## Proteome of human JJN3 and NCI-H929 multiple myeloma cells with KANSL2 loss or overexpression (1 to 135 of 2707)

KANSL2 is a subunit of the non-specific lethal (NSL) complex, which works with the acetyltransferase KAT8 to acetylate histone H4 and regulate gene activity. Two human multiple myeloma cell lines were profiled. JJN3 cells with KANSL2 knocked out were compared with wild-type controls. NCI-H929 cells overexpressing KANSL2 were compared with empty-vector controls.

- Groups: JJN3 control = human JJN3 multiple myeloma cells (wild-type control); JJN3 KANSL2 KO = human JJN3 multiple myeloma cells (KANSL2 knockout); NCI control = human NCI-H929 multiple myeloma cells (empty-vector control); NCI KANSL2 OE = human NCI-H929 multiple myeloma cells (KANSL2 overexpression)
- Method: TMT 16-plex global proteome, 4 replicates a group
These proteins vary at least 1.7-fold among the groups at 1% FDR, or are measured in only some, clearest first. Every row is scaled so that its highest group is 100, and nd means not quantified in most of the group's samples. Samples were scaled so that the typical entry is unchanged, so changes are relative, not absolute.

- HLA-DRB1 | JJN3 control = 77, JJN3 KANSL2 KO = 100, NCI control = 5, NCI KANSL2 OE = 6
- CDA | JJN3 control = 75, JJN3 KANSL2 KO = 100, NCI control = 6, NCI KANSL2 OE = 6
- NMES1 | JJN3 control = 58, JJN3 KANSL2 KO = 100, NCI control = 2, NCI KANSL2 OE = 2
- RAB34 | JJN3 control = 5, JJN3 KANSL2 KO = 5, NCI control = 91, NCI KANSL2 OE = 100
- TNFRSF11A | JJN3 control = 60, JJN3 KANSL2 KO = 100, NCI control = 7, NCI KANSL2 OE = 7
- HLA-DRA | JJN3 control = 70, JJN3 KANSL2 KO = 100, NCI control = 6, NCI KANSL2 OE = 5
- ARHGDIB | JJN3 control = 100, JJN3 KANSL2 KO = 96, NCI control = 8, NCI KANSL2 OE = 6
- FAS | JJN3 control = 92, JJN3 KANSL2 KO = 100, NCI control = 7, NCI KANSL2 OE = 7
- IL32 | JJN3 control = 75, JJN3 KANSL2 KO = 100, NCI control = 8, NCI KANSL2 OE = 7
- HLA-DPB1 | JJN3 control = 64, JJN3 KANSL2 KO = 100, NCI control = 6, NCI KANSL2 OE = 5
- COTL1 | JJN3 control = 91, JJN3 KANSL2 KO = 100, NCI control = 7, NCI KANSL2 OE = 7
- HGF | JJN3 control = 100, JJN3 KANSL2 KO = 68, NCI control = 9, NCI KANSL2 OE = 8
- LIMD2 | JJN3 control = 67, JJN3 KANSL2 KO = 100, NCI control = 6, NCI KANSL2 OE = 6
- CKB | JJN3 control = 98, JJN3 KANSL2 KO = 100, NCI control = 9, NCI KANSL2 OE = 8
- PYCARD | JJN3 control = 100, JJN3 KANSL2 KO = 81, NCI control = 8, NCI KANSL2 OE = 8
- F2RL3 | JJN3 control = 66, JJN3 KANSL2 KO = 100, NCI control = 8, NCI KANSL2 OE = 7
- NFIX | JJN3 control = 100, JJN3 KANSL2 KO = 97, NCI control = 6, NCI KANSL2 OE = 6
- LPXN | JJN3 control = 85, JJN3 KANSL2 KO = 100, NCI control = 8, NCI KANSL2 OE = 8
- LCP1 | JJN3 control = 89, JJN3 KANSL2 KO = 100, NCI control = 10, NCI KANSL2 OE = 9
- KRT18 | JJN3 control = 62, JJN3 KANSL2 KO = 100, NCI control = 7, NCI KANSL2 OE = 7
- TRIM72 | JJN3 control = 90, JJN3 KANSL2 KO = 100, NCI control = 10, NCI KANSL2 OE = 10
- APOL3 | JJN3 control = 100, JJN3 KANSL2 KO = 74, NCI control = 9, NCI KANSL2 OE = 8
- CLEC2B | JJN3 control = 74, JJN3 KANSL2 KO = 100, NCI control = 8, NCI KANSL2 OE = 9
- KRT8 | JJN3 control = 67, JJN3 KANSL2 KO = 100, NCI control = 8, NCI KANSL2 OE = 8
- SEMA5A | JJN3 control = 68, JJN3 KANSL2 KO = 100, NCI control = 8, NCI KANSL2 OE = 6
- HLA-DMA | JJN3 control = 60, JJN3 KANSL2 KO = 100, NCI control = 6, NCI KANSL2 OE = 6
- NCAM1 | JJN3 control = 8, JJN3 KANSL2 KO = 9, NCI control = 100, NCI KANSL2 OE = 79
- KIF7 | JJN3 control = 7, JJN3 KANSL2 KO = 8, NCI control = 100, NCI KANSL2 OE = 87
- HLA-DPA1 | JJN3 control = 64, JJN3 KANSL2 KO = 100, NCI control = 4, NCI KANSL2 OE = 3
- SULF1 | JJN3 control = 87, JJN3 KANSL2 KO = 100, NCI control = 11, NCI KANSL2 OE = 10
- CDH17 | JJN3 control = 68, JJN3 KANSL2 KO = 100, NCI control = 8, NCI KANSL2 OE = 9
- HLA-DQA1 | JJN3 control = 64, JJN3 KANSL2 KO = 100, NCI control = 7, NCI KANSL2 OE = 7
- HLA-DMB | JJN3 control = 72, JJN3 KANSL2 KO = 100, NCI control = 8, NCI KANSL2 OE = 8
- PVR | JJN3 control = 100, JJN3 KANSL2 KO = 95, NCI control = 9, NCI KANSL2 OE = 9
- MCAM | JJN3 control = 91, JJN3 KANSL2 KO = 100, NCI control = 11, NCI KANSL2 OE = 10
- TNFRSF18 | JJN3 control = 67, JJN3 KANSL2 KO = 100, NCI control = 8, NCI KANSL2 OE = 7
- SDC2 | JJN3 control = 56, JJN3 KANSL2 KO = 100, NCI control = 5, NCI KANSL2 OE = 4
- HS6ST2 | JJN3 control = 74, JJN3 KANSL2 KO = 100, NCI control = 10, NCI KANSL2 OE = 10
- LAD1 | JJN3 control = 54, JJN3 KANSL2 KO = 100, NCI control = 11, NCI KANSL2 OE = 10
- HLA-DQB1 | JJN3 control = 62, JJN3 KANSL2 KO = 100, NCI control = 9, NCI KANSL2 OE = 9
- ARHGEF6 | JJN3 control = 100, JJN3 KANSL2 KO = 53, NCI control = 11, NCI KANSL2 OE = 10
- HMGCS1 | JJN3 control = 83, JJN3 KANSL2 KO = 100, NCI control = 10, NCI KANSL2 OE = 9
- WNT5B | JJN3 control = 100, JJN3 KANSL2 KO = 42, NCI control = 11, NCI KANSL2 OE = 10
- OTUB2 | JJN3 control = 87, JJN3 KANSL2 KO = 100, NCI control = 9, NCI KANSL2 OE = 9
- C11orf96 | JJN3 control = 36, JJN3 KANSL2 KO = 100, NCI control = 7, NCI KANSL2 OE = 6
- TNFRSF13B | JJN3 control = 61, JJN3 KANSL2 KO = 100, NCI control = 11, NCI KANSL2 OE = 10
- MGST1 | JJN3 control = 87, JJN3 KANSL2 KO = 100, NCI control = 13, NCI KANSL2 OE = 10
- SCCPDH | JJN3 control = 100, JJN3 KANSL2 KO = 62, NCI control = 9, NCI KANSL2 OE = 9
- SFRP2 | JJN3 control = 100, JJN3 KANSL2 KO = 47, NCI control = 9, NCI KANSL2 OE = 8
- NES | JJN3 control = 11, JJN3 KANSL2 KO = 11, NCI control = 100, NCI KANSL2 OE = 91
- NCAM2 | JJN3 control = 69, JJN3 KANSL2 KO = 100, NCI control = 9, NCI KANSL2 OE = 10
- NPW | JJN3 control = 79, JJN3 KANSL2 KO = 100, NCI control = 8, NCI KANSL2 OE = 9
- TCF4 | JJN3 control = 74, JJN3 KANSL2 KO = 100, NCI control = 10, NCI KANSL2 OE = 12
- AMOT | JJN3 control = 9, JJN3 KANSL2 KO = 10, NCI control = 100, NCI KANSL2 OE = 87
- ST14 | JJN3 control = 100, JJN3 KANSL2 KO = 99, NCI control = 13, NCI KANSL2 OE = 12
- SLC27A2 | JJN3 control = 100, JJN3 KANSL2 KO = 77, NCI control = 13, NCI KANSL2 OE = 12
- NQO1 | JJN3 control = 100, JJN3 KANSL2 KO = 59, NCI control = 9, NCI KANSL2 OE = 9
- RGS1 | JJN3 control = 100, JJN3 KANSL2 KO = 79, NCI control = 11, NCI KANSL2 OE = 10
- COL6A2 | JJN3 control = 74, JJN3 KANSL2 KO = 100, NCI control = 9, NCI KANSL2 OE = 8
- PEG10 | JJN3 control = 86, JJN3 KANSL2 KO = 100, NCI control = 13, NCI KANSL2 OE = 12
- ANXA3 | JJN3 control = 42, JJN3 KANSL2 KO = 100, NCI control = 8, NCI KANSL2 OE = 8
- SEPTIN1 | JJN3 control = 100, JJN3 KANSL2 KO = 69, NCI control = 12, NCI KANSL2 OE = 12
- AMPD1 | JJN3 control = 11, JJN3 KANSL2 KO = 12, NCI control = 80, NCI KANSL2 OE = 100
- SERPINB9 | JJN3 control = 80, JJN3 KANSL2 KO = 100, NCI control = 14, NCI KANSL2 OE = 13
- CRIP1 | JJN3 control = 73, JJN3 KANSL2 KO = 100, NCI control = 12, NCI KANSL2 OE = 11
- BAG2 | JJN3 control = 88, JJN3 KANSL2 KO = 100, NCI control = 14, NCI KANSL2 OE = 13
- ACTN1 | JJN3 control = 79, JJN3 KANSL2 KO = 100, NCI control = 14, NCI KANSL2 OE = 14
- RFTN1 | JJN3 control = 91, JJN3 KANSL2 KO = 100, NCI control = 14, NCI KANSL2 OE = 12
- TNFRSF8 | JJN3 control = 64, JJN3 KANSL2 KO = 100, NCI control = 10, NCI KANSL2 OE = 10
- APOL2 | JJN3 control = 92, JJN3 KANSL2 KO = 100, NCI control = 12, NCI KANSL2 OE = 12
- SOWAHC | JJN3 control = 7, JJN3 KANSL2 KO = 7, NCI control = 95, NCI KANSL2 OE = 100
- RGS20 | JJN3 control = 81, JJN3 KANSL2 KO = 100, NCI control = 15, NCI KANSL2 OE = 13
- PRSS21 | JJN3 control = 89, JJN3 KANSL2 KO = 100, NCI control = 10, NCI KANSL2 OE = 10
- MDK | JJN3 control = 100, JJN3 KANSL2 KO = 37, NCI control = 10, NCI KANSL2 OE = 8
- RASSF4 | JJN3 control = 82, JJN3 KANSL2 KO = 100, NCI control = 13, NCI KANSL2 OE = 13
- NAPRT | JJN3 control = 94, JJN3 KANSL2 KO = 100, NCI control = 15, NCI KANSL2 OE = 13
- MXRA7 | JJN3 control = 83, JJN3 KANSL2 KO = 100, NCI control = 14, NCI KANSL2 OE = 13
- SEMA4A | JJN3 control = 13, JJN3 KANSL2 KO = 13, NCI control = 100, NCI KANSL2 OE = 84
- THEMIS | JJN3 control = 100, JJN3 KANSL2 KO = 94, NCI control = 14, NCI KANSL2 OE = 13
- SYTL3 | JJN3 control = 100, JJN3 KANSL2 KO = 96, NCI control = 11, NCI KANSL2 OE = 11
- CDCA7 | JJN3 control = 92, JJN3 KANSL2 KO = 100, NCI control = 12, NCI KANSL2 OE = 11
- PTPN6 | JJN3 control = 14, JJN3 KANSL2 KO = 12, NCI control = 100, NCI KANSL2 OE = 88
- GAS2 | JJN3 control = 90, JJN3 KANSL2 KO = 100, NCI control = 14, NCI KANSL2 OE = 14
- SDC4 | JJN3 control = 53, JJN3 KANSL2 KO = 100, NCI control = 11, NCI KANSL2 OE = 11
- WFDC2 | JJN3 control = 58, JJN3 KANSL2 KO = 100, NCI control = 9, NCI KANSL2 OE = 9
- ACAT2 | JJN3 control = 79, JJN3 KANSL2 KO = 100, NCI control = 14, NCI KANSL2 OE = 13
- CD74 | JJN3 control = 61, JJN3 KANSL2 KO = 100, NCI control = 11, NCI KANSL2 OE = 10
- RIPOR2 | JJN3 control = 30, JJN3 KANSL2 KO = 100, NCI control = 11, NCI KANSL2 OE = 10
- DGKA | JJN3 control = 100, JJN3 KANSL2 KO = 88, NCI control = 15, NCI KANSL2 OE = 15
- CRYBB1 | JJN3 control = 100, JJN3 KANSL2 KO = 76, NCI control = 13, NCI KANSL2 OE = 13
- ANK3 | JJN3 control = 82, JJN3 KANSL2 KO = 100, NCI control = 16, NCI KANSL2 OE = 15
- CASP1 | JJN3 control = 100, JJN3 KANSL2 KO = 70, NCI control = 14, NCI KANSL2 OE = 13
- CD53 | JJN3 control = 10, JJN3 KANSL2 KO = 10, NCI control = 100, NCI KANSL2 OE = 79
- SAMHD1 | JJN3 control = 12, JJN3 KANSL2 KO = 12, NCI control = 99, NCI KANSL2 OE = 100
- PLPP2 | JJN3 control = 13, JJN3 KANSL2 KO = 12, NCI control = 96, NCI KANSL2 OE = 100
- CD96 | JJN3 control = 80, JJN3 KANSL2 KO = 100, NCI control = 14, NCI KANSL2 OE = 13
- GBP1 | JJN3 control = 100, JJN3 KANSL2 KO = 39, NCI control = 12, NCI KANSL2 OE = 8
- ADAM8 | JJN3 control = 66, JJN3 KANSL2 KO = 100, NCI control = 14, NCI KANSL2 OE = 13
- DYNC1I1 | JJN3 control = 13, JJN3 KANSL2 KO = 12, NCI control = 87, NCI KANSL2 OE = 100
- OCC1 | JJN3 control = 74, JJN3 KANSL2 KO = 100, NCI control = 11, NCI KANSL2 OE = 10
- NAP1L5 | JJN3 control = 100, JJN3 KANSL2 KO = 81, NCI control = 15, NCI KANSL2 OE = 17
- EDNRB | JJN3 control = 54, JJN3 KANSL2 KO = 100, NCI control = 15, NCI KANSL2 OE = 15
- ITGB2 | JJN3 control = 100, JJN3 KANSL2 KO = 76, NCI control = 14, NCI KANSL2 OE = 14
- ZAP70 | JJN3 control = 100, JJN3 KANSL2 KO = 90, NCI control = 16, NCI KANSL2 OE = 15
- MYOF | JJN3 control = 73, JJN3 KANSL2 KO = 100, NCI control = 16, NCI KANSL2 OE = 15
- DPYSL3 | JJN3 control = 73, JJN3 KANSL2 KO = 100, NCI control = 19, NCI KANSL2 OE = 15
- EEF1A2 | JJN3 control = 10, JJN3 KANSL2 KO = 11, NCI control = 75, NCI KANSL2 OE = 100
- MTSS2 | JJN3 control = 79, JJN3 KANSL2 KO = 100, NCI control = 13, NCI KANSL2 OE = 12
- C10orf143 | JJN3 control = 11, JJN3 KANSL2 KO = 14, NCI control = 100, NCI KANSL2 OE = 83
- NPNT | JJN3 control = 100, JJN3 KANSL2 KO = 53, NCI control = 10, NCI KANSL2 OE = 10
- BIRC3 | JJN3 control = 100, JJN3 KANSL2 KO = 86, NCI control = 12, NCI KANSL2 OE = 12
- SDC1 | JJN3 control = 14, JJN3 KANSL2 KO = 13, NCI control = 100, NCI KANSL2 OE = 98
- NAPSA | JJN3 control = 13, JJN3 KANSL2 KO = 15, NCI control = 95, NCI KANSL2 OE = 100
- SH2D4A | JJN3 control = 97, JJN3 KANSL2 KO = 100, NCI control = 13, NCI KANSL2 OE = 13
- ADAM28 | JJN3 control = 95, JJN3 KANSL2 KO = 100, NCI control = 16, NCI KANSL2 OE = 17
- TNFAIP3 | JJN3 control = 100, JJN3 KANSL2 KO = 84, NCI control = 17, NCI KANSL2 OE = 16
- CD8B/CD8B2 | JJN3 control = 90, JJN3 KANSL2 KO = 100, NCI control = 14, NCI KANSL2 OE = 12
- NXT2 | JJN3 control = 15, JJN3 KANSL2 KO = 13, NCI control = 100, NCI KANSL2 OE = 82
- VCX2/VCX3A/VCX/… | JJN3 control = 11, JJN3 KANSL2 KO = 12, NCI control = 100, NCI KANSL2 OE = 49
- CYRIB | JJN3 control = 89, JJN3 KANSL2 KO = 100, NCI control = 19, NCI KANSL2 OE = 17
- SMAD3 | JJN3 control = 12, JJN3 KANSL2 KO = 11, NCI control = 100, NCI KANSL2 OE = 67
- GPC6 | JJN3 control = 99, JJN3 KANSL2 KO = 100, NCI control = 16, NCI KANSL2 OE = 17
- COL6A1 | JJN3 control = 96, JJN3 KANSL2 KO = 100, NCI control = 14, NCI KANSL2 OE = 13
- IKZF2 | JJN3 control = 85, JJN3 KANSL2 KO = 100, NCI control = 19, NCI KANSL2 OE = 16
- HDGFL3 | JJN3 control = 14, JJN3 KANSL2 KO = 15, NCI control = 100, NCI KANSL2 OE = 82
- MBP | JJN3 control = 79, JJN3 KANSL2 KO = 100, NCI control = 13, NCI KANSL2 OE = 9
- TJP2 | JJN3 control = 65, JJN3 KANSL2 KO = 100, NCI control = 17, NCI KANSL2 OE = 18
- CTAG1A | JJN3 control = 13, JJN3 KANSL2 KO = 14, NCI control = 86, NCI KANSL2 OE = 100
- MGMT | JJN3 control = 15, JJN3 KANSL2 KO = 15, NCI control = 97, NCI KANSL2 OE = 100
- MACC1 | JJN3 control = 100, JJN3 KANSL2 KO = 94, NCI control = 18, NCI KANSL2 OE = 16
- GULP1 | JJN3 control = 83, JJN3 KANSL2 KO = 100, NCI control = 16, NCI KANSL2 OE = 17
- SORBS2 | JJN3 control = 100, JJN3 KANSL2 KO = 96, NCI control = 13, NCI KANSL2 OE = 13
- OAS2 | JJN3 control = 15, JJN3 KANSL2 KO = 15, NCI control = 100, NCI KANSL2 OE = 94
- CD82 | JJN3 control = 63, JJN3 KANSL2 KO = 100, NCI control = 14, NCI KANSL2 OE = 12
- GSTP1 | JJN3 control = 15, JJN3 KANSL2 KO = 16, NCI control = 95, NCI KANSL2 OE = 100

Most of the strongest differences separate the two cell lines rather than the KANSL2 manipulation within each line. JJN3 cells show high HLA class II chains (HLA-DRA, -DRB1, -DPA1, -DPB1, -DMA) and hepatocyte growth factor. NCI-H929 cells carry much more NCAM1 (CD56).